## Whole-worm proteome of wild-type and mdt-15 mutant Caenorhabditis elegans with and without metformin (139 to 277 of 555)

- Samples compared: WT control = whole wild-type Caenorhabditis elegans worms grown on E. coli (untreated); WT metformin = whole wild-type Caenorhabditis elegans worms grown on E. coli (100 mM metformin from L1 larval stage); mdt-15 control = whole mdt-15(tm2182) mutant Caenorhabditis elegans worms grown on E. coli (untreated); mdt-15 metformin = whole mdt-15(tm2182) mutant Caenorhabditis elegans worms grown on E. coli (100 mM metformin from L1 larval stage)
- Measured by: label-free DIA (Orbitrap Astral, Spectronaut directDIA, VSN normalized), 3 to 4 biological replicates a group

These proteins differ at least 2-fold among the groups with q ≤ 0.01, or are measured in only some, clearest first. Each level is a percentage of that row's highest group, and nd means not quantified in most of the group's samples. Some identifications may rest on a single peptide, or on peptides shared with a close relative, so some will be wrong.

- dlg-1 – Disks large homolog 1 | WT control = 59, WT metformin = 100, mdt-15 control = 37, mdt-15 metformin = 38
- CELE_D1086.3 – DUF19 domain-containing protein | WT control = 37, WT metformin = 34, mdt-15 control = 100, mdt-15 metformin = 54
- Y45F10C.4 – UPF0375 protein Y45F10C.4 | WT control = 57, WT metformin = 100, mdt-15 control = 28, mdt-15 metformin = 25
- CELE_F47B8.8 – Aminopeptidase N-like N-terminal domain-containing protein | WT control = 38, WT metformin = 46, mdt-15 control = 100, mdt-15 metformin = 93
- ntfc-1 – Cytosolic purine 5'-nucleotidase | WT control = 44, WT metformin = 37, mdt-15 control = 91, mdt-15 metformin = 100
- pod-2 – Acetyl-CoA carboxylase | WT control = 46, WT metformin = 29, mdt-15 control = 88, mdt-15 metformin = 100
- ugt-29 – Glucuronosyltransferase | WT control = 56, WT metformin = 34, mdt-15 control = 68, mdt-15 metformin = 100
- hpl-2 – Chromobox protein homolog hpl-2 | WT control = 85, WT metformin = 43, mdt-15 control = 100, mdt-15 metformin = 23
- CELE_F19F10.3 – DUF4440 domain-containing protein | WT control = 36, WT metformin = 48, mdt-15 control = 100, mdt-15 metformin = 79
- CELE_K06G5.1 – VWFA domain-containing protein | WT control = 41, WT metformin = 44, mdt-15 control = 94, mdt-15 metformin = 100
- ssp-16 – Sperm-specific class P protein 16 | WT control = 87, WT metformin = 100, mdt-15 control = 26, mdt-15 metformin = 27
- CELE_R193.2 – VWFA domain-containing protein | WT control = 38, WT metformin = 41, mdt-15 control = 100, mdt-15 metformin = 74
- oma-2 – CCCH-type zinc finger protein oma-2 | WT control = 92, WT metformin = 28, mdt-15 control = 100, mdt-15 metformin = 80
- vit-6 – Vitellogenin-6 | WT control = 47, WT metformin = 36, mdt-15 control = 100, mdt-15 metformin = 100
- sup-35 – C2H2-type domain-containing protein | WT control = 50, WT metformin = 35, mdt-15 control = 94, mdt-15 metformin = 100
- npa-1 – Nematode polyprotein allergen related, post-translationnally cleaved, the diverse 14.5 kDa cleavage products bind lipids and retinol (164.6 kD) (Npa-1) | WT control = 97, WT metformin = 100, mdt-15 control = 37, mdt-15 metformin = 36
- CELE_M01G12.9 – Decapping nuclease | WT control = 37, WT metformin = 58, mdt-15 control = 100, mdt-15 metformin = 89
- rps-11 – Small ribosomal subunit protein uS17 | WT control = 46, WT metformin = 38, mdt-15 control = 100, mdt-15 metformin = 53
- his-39 – Histone H2A/H2B/H3 domain-containing protein | WT control = 97, WT metformin = 100, mdt-15 control = 26, mdt-15 metformin = 48
- CELE_T28A11.2 – DUF19 domain-containing protein | WT control = nd, WT metformin = 18, mdt-15 control = 100, mdt-15 metformin = 30
- cpr-9 – Peptidase C1A papain C-terminal domain-containing protein | WT control = 77, WT metformin = 29, mdt-15 control = 100, mdt-15 metformin = 99
- mig-6 – Papilin | WT control = 19, WT metformin = 23, mdt-15 control = 100, mdt-15 metformin = 31
- 4D656 – Endoplasmic reticulum transmembrane protein | WT control = 41, WT metformin = 42, mdt-15 control = 78, mdt-15 metformin = 100
- nsph-3.2 – Nematode Specific Peptide family | WT control = 94, WT metformin = 100, mdt-15 control = 34, mdt-15 metformin = 44
- sid-2 – Systemic RNA interference defective protein 2 | WT control = 39, WT metformin = 38, mdt-15 control = 100, mdt-15 metformin = 62
- hsp-16.48 – Heat shock protein Hsp-16.48/Hsp-16.49 | WT control = 53, WT metformin = 34, mdt-15 control = 100, mdt-15 metformin = 93
- pugs-8 – Cystatin domain-containing protein | WT control = 37, WT metformin = 36, mdt-15 control = 87, mdt-15 metformin = 100
- CELE_F49C12.15 – Serine/arginine repetitive matrix protein 2-like | WT control = 65, WT metformin = 100, mdt-15 control = 34, mdt-15 metformin = 40
- paic-1 – Probable multifunctional protein ADE2 | WT control = 44, WT metformin = 36, mdt-15 control = 100, mdt-15 metformin = 86
- msra-1 – peptide-methionine (S)-S-oxide reductase | WT control = 100, WT metformin = 76, mdt-15 control = 46, mdt-15 metformin = 38
- ssp-9 – Sperm-specific class P protein 9/11 | WT control = 86, WT metformin = 100, mdt-15 control = 29, mdt-15 metformin = 34
- his-24 – Histone 24 | WT control = 74, WT metformin = 100, mdt-15 control = 42, mdt-15 metformin = 28
- C01G6.3 – Lipoprotein | WT control = 64, WT metformin = 100, mdt-15 control = 27, mdt-15 metformin = 25
- ifd-2 – Intermediate filament protein ifd-2 | WT control = 40, WT metformin = 53, mdt-15 control = 85, mdt-15 metformin = 100
- CELE_R02C2.7 – DUF4440 domain-containing protein | WT control = 53, WT metformin = 100, mdt-15 control = 33, mdt-15 metformin = 39
- hsp-17 – SHSP domain-containing protein | WT control = 49, WT metformin = 40, mdt-15 control = 99, mdt-15 metformin = 100
- C53B7.2 – TIL domain-containing protein | WT control = 47, WT metformin = 33, mdt-15 control = 100, mdt-15 metformin = 64
- lec-11 – Galectin | WT control = 32, WT metformin = 31, mdt-15 control = 67, mdt-15 metformin = 100
- lipl-1 – Lipase lipl-1 | WT control = nd, WT metformin = 35, mdt-15 control = 72, mdt-15 metformin = 100
- CELE_D1086.10 – DUF281 domain-containing protein | WT control = 17, WT metformin = 35, mdt-15 control = 100, mdt-15 metformin = 21
- cex-1 – Calexcitin-1 | WT control = 39, WT metformin = 47, mdt-15 control = 90, mdt-15 metformin = 100
- acox-1.5 – Probable acyl-coenzyme A oxidase acox-1.5 | WT control = 37, WT metformin = 48, mdt-15 control = 63, mdt-15 metformin = 100
- ppat-1 – Amidophosphoribosyltransferase | WT control = 56, WT metformin = 36, mdt-15 control = 100, mdt-15 metformin = 94
- ssp-19/ssp-10 – Sperm-specific class P protein 19 | WT control = 79, WT metformin = 100, mdt-15 control = 28, mdt-15 metformin = 32
- CELE_F35F10.1 – PAW domain-containing protein | WT control = 37, WT metformin = 38, mdt-15 control = 100, mdt-15 metformin = 87
- C06E7.88 – Secreted protein | WT control = 38, WT metformin = 100, mdt-15 control = 37, mdt-15 metformin = 42
- CELE_F13C5.2 – Bromo domain-containing protein | WT control = 73, WT metformin = 100, mdt-15 control = 54, mdt-15 metformin = 38
- clec-88 – C-type lectin domain-containing protein 88 | WT control = 91, WT metformin = 100, mdt-15 control = 37, mdt-15 metformin = 41
- tbh-1 – Tyramine beta-hydroxylase | WT control = 58, WT metformin = 33, mdt-15 control = 100, mdt-15 metformin = 81
- clec-47 – C-type lectin domain-containing protein | WT control = 100, WT metformin = 19, mdt-15 control = nd, mdt-15 metformin = nd
- fat-1 – Omega-3 fatty acid desaturase fat-1 | WT control = 100, WT metformin = 30, mdt-15 control = 94, mdt-15 metformin = 95
- nspg-7.1 – DUF19 domain-containing protein | WT control = nd, WT metformin = 25, mdt-15 control = 100, mdt-15 metformin = 39
- his-2 – Histone H3 | WT control = 100, WT metformin = 59, mdt-15 control = 37, mdt-15 metformin = 26
- swsn-9 – Bromo domain-containing protein | WT control = 76, WT metformin = 100, mdt-15 control = 41, mdt-15 metformin = 31
- crn-2 – Deoxyribonuclease TATDN1 | WT control = 38, WT metformin = 48, mdt-15 control = 100, mdt-15 metformin = 91
- lact-1 – Beta-lactamase-related domain-containing protein | WT control = 26, WT metformin = 33, mdt-15 control = 80, mdt-15 metformin = 100
- C31H5.6 – BAAT/acyl-CoA thioester hydrolase protein | WT control = 45, WT metformin = 38, mdt-15 control = 75, mdt-15 metformin = 100
- ttbk-8.2 – non-specific serine/threonine protein kinase | WT control = 64, WT metformin = 100, mdt-15 control = 34, mdt-15 metformin = 48
- CELE_W03D8.9 – Membrane transporter protein | WT control = 68, WT metformin = 100, mdt-15 control = 25, mdt-15 metformin = 53
- perm-2 – Secreted protein | WT control = 44, WT metformin = 34, mdt-15 control = 65, mdt-15 metformin = 100
- pmp-1 – ABC transporter domain-containing protein | WT control = 51, WT metformin = 38, mdt-15 control = 78, mdt-15 metformin = 100
- retr-1 – Retrotransposon-like protein 1 | WT control = 62, WT metformin = 36, mdt-15 control = 92, mdt-15 metformin = 100
- cpr-6 – Cathepsin B-like cysteine proteinase 6 | WT control = 61, WT metformin = 45, mdt-15 control = 100, mdt-15 metformin = 73
- Y45F10C.2/C08F11.12 – UPF0375 protein Y45F10C.2 | WT control = 30, WT metformin = 31, mdt-15 control = 100, mdt-15 metformin = 39
- asp-3 – Aspartic protease 3 | WT control = 74, WT metformin = 100, mdt-15 control = 33, mdt-15 metformin = 45
- CELE_Y57G11B.5 – DUF19 domain-containing protein | WT control = 33, WT metformin = 46, mdt-15 control = 100, mdt-15 metformin = 66
- scb-1 – MRG domain-containing protein | WT control = 42, WT metformin = 57, mdt-15 control = 100, mdt-15 metformin = 92
- ule-2 – Uterine Lumin Expressed/locailized | WT control = 33, WT metformin = 70, mdt-15 control = 100, mdt-15 metformin = 85
- acs-14 – 4-coumarate--CoA ligase | WT control = 37, WT metformin = 41, mdt-15 control = 77, mdt-15 metformin = 100
- C49C8.5 – Fibrinogen C-terminal domain-containing protein | WT control = 35, WT metformin = 47, mdt-15 control = 74, mdt-15 metformin = 100
- CELE_T04G9.7 – DUF148 domain-containing protein | WT control = 69, WT metformin = 35, mdt-15 control = 100, mdt-15 metformin = 88
- msp-10 – Major sperm protein 10/36/56/76 | WT control = 58, WT metformin = 100, mdt-15 control = 31, mdt-15 metformin = 29
- scl-2 – SCP domain-containing protein | WT control = 57, WT metformin = 100, mdt-15 control = 24, mdt-15 metformin = 20
- cey-2 – CSD domain-containing protein | WT control = 81, WT metformin = 36, mdt-15 control = 100, mdt-15 metformin = 69
- ttr-42 – Transthyretin-like family protein | WT control = 100, WT metformin = 89, mdt-15 control = 45, mdt-15 metformin = 38
- cth-1 – cystathionine gamma-lyase | WT control = 33, WT metformin = 77, mdt-15 control = 84, mdt-15 metformin = 100
- ssp-31 – Sperm-specific class P protein 31 | WT control = 79, WT metformin = 100, mdt-15 control = 30, mdt-15 metformin = 26
- cpr-5 – Cathepsin B-like cysteine proteinase 5 | WT control = 74, WT metformin = 41, mdt-15 control = 100, mdt-15 metformin = 85
- aass-1 – Saccharopine dehydrogenase | WT control = 50, WT metformin = 39, mdt-15 control = 89, mdt-15 metformin = 100
- nxnr-1 – protein-disulfide reductase | WT control = 39, WT metformin = 100, mdt-15 control = 45, mdt-15 metformin = 46
- ddo-3 – D-aspartate oxidase 3 | WT control = 43, WT metformin = 42, mdt-15 control = 93, mdt-15 metformin = 100
- hrg-7 – Aspartic protease 10 | WT control = 59, WT metformin = 41, mdt-15 control = 100, mdt-15 metformin = 97
- CELE_F52E4.5 – Fucose-specific lectin | WT control = 42, WT metformin = 49, mdt-15 control = 99, mdt-15 metformin = 100
- CELE_Y51A2D.13 – PLD phosphodiesterase domain-containing protein | WT control = 51, WT metformin = 36, mdt-15 control = 61, mdt-15 metformin = 100
- acn-1 – Inactive angiotensin-converting enzyme-related protein | WT control = 72, WT metformin = 100, mdt-15 control = 34, mdt-15 metformin = 34
- faah-1 – Fatty acid amide hydrolase 1 | WT control = 41, WT metformin = 44, mdt-15 control = 69, mdt-15 metformin = 100
- chtb-1 – Chitin binding domain (ChtBD2) containing chtb-1 | WT control = 66, WT metformin = 100, mdt-15 control = 27, mdt-15 metformin = nd
- C27B7.9 – INSulin related | WT control = 34, WT metformin = 38, mdt-15 control = 100, mdt-15 metformin = 75
- cnc-8 – CaeNaCin (Caenorhabditis bacteriocin) | WT control = 100, WT metformin = 54, mdt-15 control = nd, mdt-15 metformin = 33
- got-1.2 – Aspartate aminotransferase, cytoplasmic | WT control = 42, WT metformin = 55, mdt-15 control = 92, mdt-15 metformin = 100
- mmaa-1 – Methylmalonic aciduria type A homolog, mitochondrial | WT control = 100, WT metformin = 98, mdt-15 control = 46, mdt-15 metformin = 48
- skr-4 – Skp1-related protein | WT control = 45, WT metformin = 52, mdt-15 control = 100, mdt-15 metformin = 84
- nsph-3.1 – Nematode Specific Peptide family | WT control = 68, WT metformin = 100, mdt-15 control = 35, mdt-15 metformin = 43
- upp-1 – Uridine and thymidine phosphorylase | WT control = 45, WT metformin = 49, mdt-15 control = 88, mdt-15 metformin = 100
- ctl-1 – Catalase-2 | WT control = 43, WT metformin = 61, mdt-15 control = 60, mdt-15 metformin = 100
- comt-3 – Catechol O-methyltransferase domain-containing protein 1 | WT control = 47, WT metformin = 46, mdt-15 control = 100, mdt-15 metformin = 81
- CELE_F53G12.8 – Uncharacterized protein | WT control = 84, WT metformin = 100, mdt-15 control = nd, mdt-15 metformin = 34
- swsn-7 – SWI/SNF chromatin remodeling complex subunit swsn-7 | WT control = 85, WT metformin = 100, mdt-15 control = 43, mdt-15 metformin = 48
- tag-10 – Protein TolB | WT control = 46, WT metformin = 46, mdt-15 control = 100, mdt-15 metformin = 82
- gmap-1 – GM2 Activator Protein family member | WT control = 51, WT metformin = 100, mdt-15 control = 42, mdt-15 metformin = 42
- elo-2 – Long chain fatty acid elongase 2 | WT control = 47, WT metformin = 32, mdt-15 control = 50, mdt-15 metformin = 100
- cdc-42 – Cell division control protein 42 homolog | WT control = 53, WT metformin = 63, mdt-15 control = 25, mdt-15 metformin = 100
- CELE_Y47D3B.4 – Glycosyltransferase family 92 protein | WT control = 53, WT metformin = 29, mdt-15 control = 100, mdt-15 metformin = 65
- rcs-1 – RING-type domain-containing protein | WT control = 52, WT metformin = 47, mdt-15 control = 100, mdt-15 metformin = 99
- dhs-11 – Estradiol 17-beta-dehydrogenase 8 | WT control = 100, WT metformin = 94, mdt-15 control = 46, mdt-15 metformin = 49
- lec-10 – Galectin | WT control = 28, WT metformin = 36, mdt-15 control = 81, mdt-15 metformin = 100
- sptl-2 – Serine palmitoyltransferase 2 | WT control = 59, WT metformin = 40, mdt-15 control = 84, mdt-15 metformin = 100
- chdp-1 – Calponin homology domain-containing protein | WT control = 70, WT metformin = 100, mdt-15 control = 45, mdt-15 metformin = 36
- C01B4.6 – Aldose 1-epimerase | WT control = 42, WT metformin = 49, mdt-15 control = 100, mdt-15 metformin = 83
- vit-2 – Vitellogenin-2 | WT control = 61, WT metformin = 41, mdt-15 control = 91, mdt-15 metformin = 100
- cest-32 – Carboxylic ester hydrolase | WT control = 48, WT metformin = 44, mdt-15 control = 80, mdt-15 metformin = 100
- CELE_H42K12.3 – Apple domain-containing protein | WT control = 53, WT metformin = 100, mdt-15 control = 50, mdt-15 metformin = 40
- F33H2.3 – Acidic leucine-rich nuclear phosphoprotein 32-related protein 1 | WT control = 81, WT metformin = 100, mdt-15 control = 50, mdt-15 metformin = 39
- clec-91 – C-type lectin domain-containing protein 91 | WT control = 83, WT metformin = 100, mdt-15 control = 39, mdt-15 metformin = 42
- dad-1 – Dolichyl-diphosphooligosaccharide--protein glycosyltransferase subunit dad-1 | WT control = 51, WT metformin = 34, mdt-15 control = 69, mdt-15 metformin = 100
- CELE_T28F4.5 – Mammalian cell Death Associated Protein related | WT control = 87, WT metformin = 100, mdt-15 control = 27, mdt-15 metformin = 28
- bcat-1 – Branched-chain-amino-acid aminotransferase, cytosolic | WT control = 99, WT metformin = 39, mdt-15 control = 99, mdt-15 metformin = 100
- puf-3 – PUM-HD domain-containing protein | WT control = 77, WT metformin = 39, mdt-15 control = 100, mdt-15 metformin = 88
- romo-1 – Reactive oxygen species modulator 1 | WT control = 100, WT metformin = 87, mdt-15 control = 36, mdt-15 metformin = 50
- fat-2 – Delta(12) fatty acid desaturase fat-2 | WT control = 100, WT metformin = 35, mdt-15 control = 50, mdt-15 metformin = 55
- CELE_Y62H9A.3 – Candidate secreted effector protein | WT control = 30, WT metformin = 36, mdt-15 control = 100, mdt-15 metformin = 70
- lpr-6 – LiPocalin-Related protein | WT control = 63, WT metformin = 100, mdt-15 control = 40, mdt-15 metformin = 36
- mboa-7 – Membrane-bound acylglycerophosphatidylinositol O-acyltransferase mboa-7 | WT control = 39, WT metformin = 24, mdt-15 control = 100, mdt-15 metformin = 59
- atln-1 – GB1/RHD3-type G domain-containing protein | WT control = 52, WT metformin = 39, mdt-15 control = 70, mdt-15 metformin = 100
- far-7 – Fatty Acid/Retinol binding protein | WT control = 38, WT metformin = 100, mdt-15 control = 37, mdt-15 metformin = 35
- CELE_R10H10.3 – CUB domain-containing protein | WT control = 73, WT metformin = 100, mdt-15 control = 47, mdt-15 metformin = 43
- gst-39 – Glutathione S-Transferase | WT control = 45, WT metformin = 47, mdt-15 control = 97, mdt-15 metformin = 100
- CELE_M02H5.8 – 30S ribosomal protein S15 | WT control = 44, WT metformin = 32, mdt-15 control = 75, mdt-15 metformin = 100
- CELE_W01B11.6 – Thioredoxin domain-containing protein | WT control = 100, WT metformin = 99, mdt-15 control = 52, mdt-15 metformin = 40
- elo-3 – Putative fatty acid elongase 3 | WT control = 54, WT metformin = 30, mdt-15 control = 63, mdt-15 metformin = 100
- ugt-47 – Putative UDP-glucuronosyltransferase ugt-47 | WT control = 69, WT metformin = 37, mdt-15 control = 64, mdt-15 metformin = 100
- ins-31 – INSulin related | WT control = 26, WT metformin = 30, mdt-15 control = 76, mdt-15 metformin = 100
- dod-19 – IgGFc_binding domain-containing protein | WT control = 46, WT metformin = 45, mdt-15 control = 78, mdt-15 metformin = 100
- far-2 – Fatty-acid and retinol-binding protein 2 | WT control = 76, WT metformin = 37, mdt-15 control = 100, mdt-15 metformin = 65
- srlf-34 – SXP/RAL-2 family protein Ani s 5-like cation-binding domain-containing protein | WT control = 57, WT metformin = 44, mdt-15 control = 100, mdt-15 metformin = 87
- srdh-1 – L-serine deaminase | WT control = 64, WT metformin = 40, mdt-15 control = 92, mdt-15 metformin = 100
- kat-1 – Acetyl-CoA acetyltransferase homolog, mitochondrial | WT control = 100, WT metformin = 60, mdt-15 control = 45, mdt-15 metformin = 53
- elo-1 – Long chain fatty acid elongase 1 | WT control = 58, WT metformin = 35, mdt-15 control = 100, mdt-15 metformin = 74
- CELE_F21H7.5 – Major sperm protein | WT control = 69, WT metformin = 100, mdt-15 control = 37, mdt-15 metformin = 38